## Protein levels across brain, kidney and liver of mice colonized with a human stool microbiota [1-220 of 6619]

Germ-free C57BL/6 mice were colonized by oral gavage with a human donor's stool sample and kept for two weeks, after which brain, kidney and liver were collected. The unenriched, whole-tissue proteome of each organ was quantified with isobaric TMTpro tags alongside a glycopeptide analysis, so each protein's level can be compared across the three organs.

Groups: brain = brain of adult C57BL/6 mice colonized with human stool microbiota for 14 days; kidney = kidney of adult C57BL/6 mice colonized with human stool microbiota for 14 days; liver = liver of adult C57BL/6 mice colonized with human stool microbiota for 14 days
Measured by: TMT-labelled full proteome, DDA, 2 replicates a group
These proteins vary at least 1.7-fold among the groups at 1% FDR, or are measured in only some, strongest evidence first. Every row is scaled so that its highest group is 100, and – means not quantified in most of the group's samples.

| gene | protein | brain | kidney | liver |
| --- | --- | --- | --- | --- |
| Acy3 | N-acyl-aromatic-L-amino acid amidohydrolase (carboxylate-forming) | 3 | 100 | 10 |
| S100g | Protein S100-G | 4 | 100 | 6 |
| Fabp1 | Fatty acid-binding protein, liver | 5 | 2 | 100 |
| Acsm2 | Acyl-coenzyme A synthetase ACSM2, mitochondrial | 4 | 100 | 8 |
| Bhmt | Betaine--homocysteine S-methyltransferase 1 | 7 | 3 | 100 |
| Gng7 | Guanine nucleotide-binding protein G(I)/G(S)/G(O) subunit gamma-7 | 100 | 5 | 25 |
| Tspan7 | Tetraspanin-7 | 100 | 5 | 9 |
| Akr1c21 | Aldo-keto reductase family 1 member C21 | 5 | 100 | 7 |
| Fxyd2 | Sodium/potassium-transporting ATPase subunit gamma | 5 | 100 | 8 |
| Cdh16 | Cadherin-16 | 5 | 100 | 8 |
| Sncb | Beta-synuclein | 100 | 6 | 4 |
| Hmgcs2 | Hydroxymethylglutaryl-CoA synthase, mitochondrial | 7 | 5 | 100 |
| H2bc26 | Histone H2B type 3-B | 100 | 11 | 5 |
| Gpx3 | Glutathione peroxidase 3 | 6 | 100 | 12 |
| Cps1 | Carbamoyl-phosphate synthase [ammonia], mitochondrial | 7 | 3 | 100 |
| Tppp | Tubulin polymerization-promoting protein | 100 | 6 | 14 |
| Slc22a22 | Solute carrier family 22 member 22 | 6 | 100 | 7 |
| Otc | Ornithine transcarbamylase, mitochondrial | 7 | 4 | 100 |
| Ly6h | Lymphocyte antigen 6H | 100 | 3 | 6 |
| Rgn | Regucalcin | 7 | 4 | 100 |
| Nudt19 | Acyl-coenzyme A diphosphatase NUDT19 | 6 | 100 | 11 |
| Lyz1 | Lysozyme C-1 | 6 | 100 | 13 |
| Syp | Synaptophysin | 100 | 5 | 5 |
| Ldhd | Probable D-lactate dehydrogenase, mitochondrial | 6 | 100 | 20 |
| Slc10a1 | Hepatic sodium/bile acid cotransporter | 4 | 6 | 100 |
| Cyp4b1 | Cytochrome P450 4B1 | 6 | 100 | 10 |
| Slc22a2 | Solute carrier family 22 member 2 | 6 | 100 | 20 |
| Nrgn | Neurogranin | 100 | 5 | 6 |
| Aqp1 | Aquaporin-1 | 6 | 100 | 30 |
| Spock1 | Testican-1 | 100 | 6 | 7 |
| Hsd11b2 | 11-beta-hydroxysteroid dehydrogenase type 2 | 6 | 100 | 11 |
| Gap43 | Neuromodulin | 100 | 5 | 6 |
| Gatm | Glycine amidinotransferase, mitochondrial | 6 | 100 | 10 |
| Sec14l2 | SEC14-like protein 2 | 13 | 6 | 100 |
| Fam151a | Protein FAM151A | 6 | 100 | 10 |
| Minar2 | Major intrinsically disordered NOTCH2-binding receptor 1-like homolog | 8 | 6 | 100 |
| Rdh9 | Cis-retinol/androgen dehydrogenase type 3 | 6 | 8 | 100 |
| Tmigd1 | Transmembrane and immunoglobulin domain-containing protein 1 | 7 | 100 | 10 |
| Prr7 | Proline-rich protein 7 | 100 | 4 | 4 |
| Sv2a | Synaptic vesicle glycoprotein 2A | 100 | 7 | 8 |
| Tspan2 | Tetraspanin-2 | 100 | 6 | 9 |
| Gsta5 | Glutathione S-transferase | 7 | 100 | 41 |
| Plp1 | Myelin proteolipid protein | 100 | 6 | 6 |
| Gulo | L-gulonolactone oxidase | 8 | 6 | 100 |
| Sult1a1 | Sulfotransferase 1A1 | 7 | 6 | 100 |
| Ehhadh | Peroxisomal bifunctional enzyme | 7 | 100 | 32 |
| Akr1d1 | Aldo-keto reductase family 1 member D1 | 13 | 6 | 100 |
| Gnmt | Glycine N-methyltransferase | 7 | 4 | 100 |
| Mep1a | Meprin A subunit alpha | 7 | 100 | 11 |
| Ctsh | Pro-cathepsin H | 7 | 100 | 70 |
| Mbp | Myelin basic protein | 100 | 7 | 5 |
| Fxyd7 | FXYD domain-containing ion transport regulator 7 | 100 | 7 | 9 |
| Fbxo2 | F-box only protein 2 | 100 | 7 | 9 |
| Cyp2c50 | Cytochrome P450 2C50 | 9 | 6 | 100 |
| Slc6a11 | Sodium- and chloride-dependent GABA transporter 3 | 100 | 6 | 8 |
| Asgr1 | Asialoglycoprotein receptor 1 | 9 | 7 | 100 |
| Slc22a5 | Organic cation/carnitine transporter 2 | 7 | 100 | 10 |
| Gabrg2 | Gamma-aminobutyric acid receptor subunit gamma-2 | 100 | 7 | 11 |
| Ggt1 | Glutathione hydrolase 1 proenzyme | 7 | 100 | 8 |
| Slc13a1 | Solute carrier family 13 member 1 | 7 | 100 | 10 |
| Kynu | Kynureninase | 8 | 6 | 100 |
| Atp1a3 | Sodium/potassium-transporting ATPase subunit alpha-3 | 100 | 7 | 13 |
| Pecr | Peroxisomal trans-2-enoyl-CoA reductase | 8 | 100 | 37 |
| Fabp4 | Fatty acid-binding protein, adipocyte | 8 | 100 | 18 |
| Hal | Histidine ammonia-lyase | 12 | 7 | 100 |
| Mpv17l | Mpv17-like protein | 8 | 100 | 8 |
| Slc2a3 | Solute carrier family 2, facilitated glucose transporter member 3 | 100 | 7 | 7 |
| Nefl | Neurofilament light polypeptide | 100 | 6 | 6 |
| Camk2a | Calcium/calmodulin-dependent protein kinase type II subunit alpha | 100 | 6 | 8 |
| Cnrip1 | CB1 cannabinoid receptor-interacting protein 1 | 100 | 8 | 10 |
| Acsm3 | Acyl-coenzyme A synthetase ACSM3, mitochondrial | 8 | 100 | 24 |
| Ugt3a2 | UDP-glucuronosyltransferase 3A2 | 8 | 100 | 47 |
| Ugt1a1 | UDP-glucuronosyltransferase 1A1 | 8 | 6 | 100 |
| Clps | Colipase | 9 | 8 | 100 |
| Crot | Peroxisomal carnitine O-octanoyltransferase | 8 | 100 | 24 |
| Arg1 | Arginase-1 | 10 | 6 | 100 |
| Bdh2 | Dehydrogenase/reductase SDR family member 6 | 8 | 100 | 13 |
| Ntm | Neurotrimin | 100 | 7 | 8 |
| Mfsd4b1 | Sodium-dependent glucose transporter 1A | 8 | 100 | 14 |
| Pdzk1 | Na(+)/H(+) exchange regulatory cofactor NHE-RF3 | 8 | 100 | 19 |
| Mat1a | S-adenosylmethionine synthase isoform type-1 | 8 | 6 | 100 |
| Cnp | 2',3'-cyclic-nucleotide 3'-phosphodiesterase | 100 | 7 | 8 |
| Lrp2 | Low-density lipoprotein receptor-related protein 2 | 8 | 100 | 11 |
| Cplx1 | Complexin-1 | 100 | 8 | 11 |
| Ptn | Pleiotrophin | 100 | 7 | 9 |
| Sv2b | Synaptic vesicle glycoprotein 2B | 100 | 7 | 8 |
| Basp1 | Brain acid soluble protein 1 | 100 | 5 | 5 |
| Nipa1 | Magnesium transporter NIPA1 | 100 | 13 | 6 |
| Rdh7 | Retinol dehydrogenase 7 | 7 | 6 | 100 |
| Slc47a1 | Multidrug and toxin extrusion protein 1 | 8 | 100 | 15 |
| Mog | Myelin-oligodendrocyte glycoprotein | 100 | 8 | 10 |
| Syt1 | Synaptotagmin-1 | 100 | 7 | 8 |
| Cd36 | Platelet glycoprotein 4 | 9 | 100 | 26 |
| Chrm1 | Muscarinic acetylcholine receptor M1 | 100 | 9 | 13 |
| Slc27a2 | Long-chain fatty acid transport protein 2 | 9 | 100 | 42 |
| Dnase1 | Deoxyribonuclease-1 | 9 | 100 | 26 |
| Aqp8 | Aquaporin-8 | 11 | 8 | 100 |
| Gabra1 | Gamma-aminobutyric acid receptor subunit alpha-1 | 100 | 8 | 10 |
| Nkd1 | Protein naked cuticle homolog 1 | 11 | 7 | 100 |
| Akr1c6 | Estradiol 17 beta-dehydrogenase 5 | 5 | 9 | 100 |
| Amph | Amphiphysin | 100 | 7 | 7 |
| Snca | Alpha-synuclein | 100 | 9 | 8 |
| Pipox | Peroxisomal sarcosine oxidase | 9 | 100 | 42 |
| Aox3 | Aldehyde oxidase 3 | 10 | 8 | 100 |
| Cend1 | Cell cycle exit and neuronal differentiation protein 1 | 100 | 6 | 8 |
| Cela1 | Chymotrypsin-like elastase family member 1 | 9 | 10 | 100 |
| Slc12a3 | Solute carrier family 12 member 3 | 9 | 100 | 11 |
| Slc67a1 | Solute carrier family 22 member 18 | 9 | 100 | 33 |
| Gad2 | Glutamate decarboxylase 2 | 100 | 8 | 9 |
| Hpca | Neuron-specific calcium-binding protein hippocalcin | 100 | 10 | 8 |
| Scn2b | Sodium channel regulatory subunit beta-2 | 100 | 9 | 11 |
| Aldoc | Fructose-bisphosphate aldolase C | 100 | 9 | 11 |
| Hoga1 | 4-hydroxy-2-oxoglutarate aldolase, mitochondrial | 7 | 100 | 99 |
| Fabp2 | Fatty acid-binding protein, intestinal | 6 | 6 | 100 |
| Urad | 2-oxo-4-hydroxy-4-carboxy-5-ureidoimidazoline decarboxylase | 11 | 8 | 100 |
| Q91V76 | Ester hydrolase C11orf54 homolog | 9 | 100 | 48 |
| Urah | 5-hydroxyisourate hydrolase | 8 | 7 | 100 |
| Clrn3 | Clarin-3 | 9 | 100 | 34 |
| Ina | Alpha-internexin | 100 | 7 | 8 |
| Slc17a7 | Vesicular glutamate transporter 1 | 100 | 8 | 10 |
| Invs | Inversin | 6 | 7 | 100 |
| Slc6a19 | Sodium-dependent neutral amino acid transporter B(0)AT1 | 10 | 100 | 9 |
| Pck1 | Phosphoenolpyruvate carboxykinase, cytosolic [GTP] | 9 | 100 | 31 |
| Acadm | Medium-chain specific acyl-CoA dehydrogenase, mitochondrial | 9 | 100 | 36 |
| Uchl1 | Ubiquitin carboxyl-terminal hydrolase isozyme L1 | 100 | 8 | 8 |
| Pcp4 | Calmodulin regulator protein PCP4 | 100 | 7 | 7 |
| Slc12a5 | Solute carrier family 12 member 5 | 100 | 9 | 10 |
| Napsa | Napsin-A | 9 | 100 | 18 |
| Slc1a3 | Excitatory amino acid transporter 1 | 100 | 6 | 8 |
| Camk2b | Calcium/calmodulin-dependent protein kinase type II subunit beta | 100 | 8 | 10 |
| Ca8 | Carbonic anhydrase-related protein | 100 | 9 | 31 |
| Pacsin1 | Protein kinase C and casein kinase substrate in neurons protein 1 | 100 | 9 | 13 |
| Ckb | Creatine kinase B-type | 100 | 8 | 8 |
| Cyp2c29 | Cytochrome P450 2C29 | 11 | 9 | 100 |
| Slc7a11 | Cystine/glutamate transporter | 100 | 9 | 14 |
| Aadat | Kynurenine/alpha-aminoadipate aminotransferase, mitochondrial | 9 | 100 | 47 |
| Cryl1 | Lambda-crystallin homolog | 9 | 100 | 14 |
| Spink1 | Serine protease inhibitor Kazal-type 1 | 9 | 100 | 24 |
| Prrt2 | Proline-rich transmembrane protein 2 | 100 | 7 | 8 |
| Ces3b | Carboxylesterase 3B | 8 | 7 | 100 |
| Camkv | CaM kinase-like vesicle-associated protein | 100 | 8 | 8 |
| Elavl2 | ELAV-like protein 2 | 100 | 8 | 14 |
| Crmp1 | Dihydropyrimidinase-related protein 1 | 100 | 8 | 11 |
| Mep1b | Meprin A subunit beta | 9 | 100 | 12 |
| Slc5a1 | Sodium/glucose cotransporter 1 | 9 | 100 | 11 |
| Pygl | Glycogen phosphorylase, liver form | 11 | 8 | 100 |
| Keg1 | Glycine N-acyltransferase-like protein Keg1 | 9 | 100 | 34 |
| Syt7 | Synaptotagmin-7 | 100 | 9 | 11 |
| Ren1 | Renin-1 | 9 | 100 | 15 |
| Ticrr | Treslin | 100 | 12 | 9 |
| Rap2b | Ras-related protein Rap-2b | 100 | 9 | 11 |
| Krt18 | Keratin, type I cytoskeletal 18 | 8 | 14 | 100 |
| Slc5a10 | Sodium/mannose cotransporter SLC5A10 | 10 | 100 | 14 |
| Akr1c14 | 3-alpha-hydroxysteroid dehydrogenase type 1 | 8 | 58 | 100 |
| Cadm2 | Cell adhesion molecule 2 | 100 | 7 | 7 |
| Rab3b | Ras-related protein Rab-3B | 100 | 10 | 14 |
| Slc3a1 | Amino acid transporter heavy chain SLC3A1 | 10 | 100 | 11 |
| Mlc1 | Membrane protein MLC1 | 100 | 9 | 8 |
| Pcsk1n | ProSAAS | 100 | 7 | 9 |
| Pdzk1ip1 | PDZK1-interacting protein 1 | 10 | 100 | 11 |
| Cyp2c69 | Cytochrome P450, family 2, subfamily c, polypeptide 69 | 10 | 8 | 100 |
| Mfsd4b5 | Major facilitator superfamily domain-containing 4B5 | 10 | 100 | 14 |
| Cyp2d10 | Cytochrome P450 2D10 | 12 | 9 | 100 |
| Ces3a | Carboxylesterase 3A | 9 | 8 | 100 |
| Gstm6 | Glutathione S-transferase Mu 6 | 9 | 7 | 100 |
| Slc2a2 | Solute carrier family 2, facilitated glucose transporter member 2 | 9 | 60 | 100 |
| Ces2c | Acylcarnitine hydrolase | 9 | 100 | 46 |
| Syt13 | Synaptotagmin-13 | 100 | 6 | 6 |
| Nefm | Neurofilament medium polypeptide | 100 | 8 | 8 |
| Ugt2b1 | UDP-glucuronosyltransferase | 7 | 12 | 100 |
| Stx1b | Syntaxin-1B | 100 | 8 | 7 |
| Vamp2 | Vesicle-associated membrane protein 2 | 100 | 9 | 10 |
| Atp1a2 | Sodium/potassium-transporting ATPase subunit alpha-2 | 100 | 9 | 11 |
| Cyp2a12 | Cytochrome P450 2A12 | 8 | 8 | 100 |
| Ugt2b36 | UDP-glucuronosyltransferase | 8 | 8 | 100 |
| Ftcd | Formimidoyltransferase-cyclodeaminase | 9 | 9 | 100 |
| Slc27a5 | Long-chain fatty acid transport protein 5 | 9 | 8 | 100 |
| Cyp3a13 | Cytochrome P450 3A13 | 9 | 9 | 100 |
| Grm1 | Metabotropic glutamate receptor 1 | 100 | 9 | 10 |
| Nefh | Neurofilament heavy polypeptide | 100 | 8 | 9 |
| Calb2 | Calretinin | 100 | 8 | 8 |
| Vil1 | Villin-1 | 10 | 100 | 12 |
| Vamp1 | Vesicle-associated membrane protein 1 | 100 | 6 | 10 |
| Ces2a | Pyrethroid hydrolase Ces2a | 10 | 8 | 100 |
| Eno2 | Gamma-enolase | 100 | 8 | 8 |
| Uox | Uricase | 10 | 8 | 100 |
| Gng4 | Guanine nucleotide-binding protein G(I)/G(S)/G(O) subunit gamma-4 | 100 | 9 | 7 |
| Akr1a1 | Aldo-keto reductase family 1 member A1 | 10 | 100 | 33 |
| Slc5a2 | Sodium/glucose cotransporter 2 | 10 | 100 | 11 |
| Pcbd1 | Pterin-4-alpha-carbinolamine dehydratase | 10 | 63 | 100 |
| Syn1 | Synapsin-1 | 100 | 8 | 9 |
| Gsta3 | Glutathione S-transferase A3 | 6 | 7 | 100 |
| Phf24 | PHD finger protein 24 | 100 | 9 | 15 |
| Mup3 | Major urinary protein 3 | 10 | 17 | 100 |
| Sephs2 | Selenide, water dikinase 2 | 8 | 26 | 100 |
| Stxbp1 | Syntaxin-binding protein 1 | 100 | 8 | 9 |
| Slc22a6 | Solute carrier family 22 member 6 | 10 | 100 | 10 |
| Ugt2a3 | UDP-glucuronosyltransferase 2A3 | 9 | 10 | 100 |
| Syt2 | Synaptotagmin-2 | 100 | 9 | 11 |
| Amacr | Alpha-methylacyl-CoA racemase | 10 | 100 | 34 |
| Eef1a2 | Elongation factor 1-alpha 2 | 100 | 9 | 10 |
| Cyp2a4 | Cytochrome P450 2A4 | 10 | 100 | 14 |
| Plcxd3 | PI-PLC X domain-containing protein 3 | 100 | 9 | 12 |
| Lactb2 | Endoribonuclease LACTB2 | 10 | 100 | 53 |
| Gipc2 | PDZ domain-containing protein GIPC2 | 10 | 100 | 12 |
| Slc22a7 | Solute carrier family 22 member 7 | 10 | 100 | 34 |
| Nxph1 | Neurexophilin-1 | 100 | 10 | 12 |
| Tlcd2 | TLC domain-containing protein 2 | 10 | 18 | 100 |
| Cspg5 | Chondroitin sulfate proteoglycan 5 | 100 | 9 | 9 |
| Cyp2f2 | Cytochrome P450 2F2 | 11 | 9 | 100 |
| Ppp3r1 | Calcineurin subunit B type 1 | 100 | 10 | 11 |
| Atp1b2 | Sodium/potassium-transporting ATPase subunit beta-2 | 100 | 9 | 13 |
| Tceal5 | Transcription elongation factor A protein-like 5 | 100 | 8 | 8 |
| Gchfr | GTP cyclohydrolase 1 feedback regulatory protein | 8 | 14 | 100 |
| Map1a | Microtubule-associated protein 1A | 100 | 10 | 13 |
| Necab1 | N-terminal EF-hand calcium-binding protein 1 | 100 | 10 | 32 |
| Dhrs4 | Dehydrogenase/reductase SDR family member 4 | 10 | 100 | 43 |
| Srd5a1 | 3-oxo-5-alpha-steroid 4-dehydrogenase 1 | 10 | 11 | 100 |
| Rab3a | Ras-related protein Rab-3A | 100 | 10 | 13 |
| Asgr2 | Asialoglycoprotein receptor 2 | 10 | 9 | 100 |

Many of each organ's hallmark proteins peak where expected: urea-cycle enzymes (Cps1, Otc), Bhmt, Fabp1 and the bile acid transporter Slc10a1 in liver; Cdh16, Fxyd2, the organic cation transporter Slc22a2 and Gpx3, which proximal tubules secrete into plasma, in kidney; and synaptophysin, beta-synuclein and Gng7 in brain. The replicates of each organ came from the same two animals, so variation between individuals can hardly be judged.